## Free fatty acids and eicosanoids in plasma of three mouse strains on chow or high-fat diet with antibiotics

C57BL/6J, 129S1/SvImJ and 129S6/SvEvTac mice were kept on chow, or fed a lard-based high-fat diet from 7 to 11 weeks of age while drinking plain water, vancomycin or metronidazole to reshape the gut microbiota. Plasma collected after a 2-hour fast was extracted with methanol and profiled by reversed-phase LC-MS in negative mode, which detects free fatty acids, bile acids and oxidized lipid mediators.

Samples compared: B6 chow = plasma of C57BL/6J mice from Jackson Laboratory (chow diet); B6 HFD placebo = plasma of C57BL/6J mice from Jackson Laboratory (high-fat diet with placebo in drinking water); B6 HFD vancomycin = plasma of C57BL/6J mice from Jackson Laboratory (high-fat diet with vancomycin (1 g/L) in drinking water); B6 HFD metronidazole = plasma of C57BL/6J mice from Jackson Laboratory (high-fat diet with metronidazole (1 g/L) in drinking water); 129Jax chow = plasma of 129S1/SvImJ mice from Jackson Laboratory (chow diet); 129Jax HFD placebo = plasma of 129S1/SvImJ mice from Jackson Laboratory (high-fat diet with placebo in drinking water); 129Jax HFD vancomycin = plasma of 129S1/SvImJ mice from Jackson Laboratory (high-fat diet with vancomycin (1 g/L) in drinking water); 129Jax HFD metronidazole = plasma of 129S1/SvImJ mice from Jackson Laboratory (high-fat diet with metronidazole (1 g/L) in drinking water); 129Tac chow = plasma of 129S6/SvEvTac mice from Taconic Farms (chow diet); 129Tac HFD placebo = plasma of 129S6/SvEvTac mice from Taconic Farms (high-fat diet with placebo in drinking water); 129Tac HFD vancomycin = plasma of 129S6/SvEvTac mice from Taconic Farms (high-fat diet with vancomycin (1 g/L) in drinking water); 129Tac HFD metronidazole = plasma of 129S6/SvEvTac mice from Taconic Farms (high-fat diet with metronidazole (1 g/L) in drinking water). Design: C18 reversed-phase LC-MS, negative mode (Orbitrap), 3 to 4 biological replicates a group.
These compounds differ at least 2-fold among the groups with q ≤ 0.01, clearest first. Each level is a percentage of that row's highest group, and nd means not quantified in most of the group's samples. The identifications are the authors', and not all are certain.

| compound | B6 chow | B6 HFD placebo | B6 HFD vancomycin | B6 HFD metronidazole | 129Jax chow | 129Jax HFD placebo | 129Jax HFD vancomycin | 129Jax HFD metronidazole | 129Tac chow | 129Tac HFD placebo | 129Tac HFD vancomycin | 129Tac HFD metronidazole |
| --- | --- | --- | --- | --- | --- | --- | --- | --- | --- | --- | --- | --- |
| EPA | 82 | 17 | 16 | 17 | 100 | 13 | 15 | 16 | 76 | 11 | 8 | 6 |
| Adrenic acid | 23 | 60 | 73 | 63 | 28 | 74 | 100 | 82 | 15 | 61 | 51 | 47 |
| Stearic acid | 21 | 43 | 41 | 36 | 36 | 62 | 100 | 97 | 11 | 50 | 45 | 33 |
| DHA | 100 | 43 | 53 | 52 | 78 | 45 | 51 | 54 | 79 | 41 | 32 | 29 |
| Oleic acid | 51 | 66 | 75 | 65 | 49 | 63 | 100 | 88 | 12 | 50 | 29 | 40 |
| Palmitoleic acid | 59 | 47 | 69 | 48 | 100 | 52 | 75 | 90 | 23 | 40 | 14 | 23 |
| Linoleic acid | 67 | 51 | 69 | 54 | 52 | 65 | 100 | 93 | 16 | 40 | 26 | 36 |
| Docosapentaenoic acid | 93 | 50 | 67 | 51 | 100 | 51 | 77 | 85 | 54 | 36 | 28 | 26 |
| Myristic acid | 78 | 77 | 88 | 68 | 97 | 66 | 78 | 100 | 31 | 47 | 27 | 48 |
| Arachidonic acid | 40 | 54 | 71 | 72 | 47 | 81 | 83 | 100 | 28 | 70 | 53 | 52 |
| Palmitic acid | 73 | 68 | 86 | 68 | 82 | 74 | 100 | 90 | 37 | 58 | 39 | 50 |

Eicosapentaenoic acid is far higher in chow-fed mice of every strain than in any high-fat group, and DHA leans the same way, consistent with marine omega-3 fats in standard chow but not in a lard-based diet. Adrenic and arachidonic acids tend instead to be higher under the high-fat diet. Free fatty acids in plasma are sensitive to fasting state and sample handling, and variation between mice is large.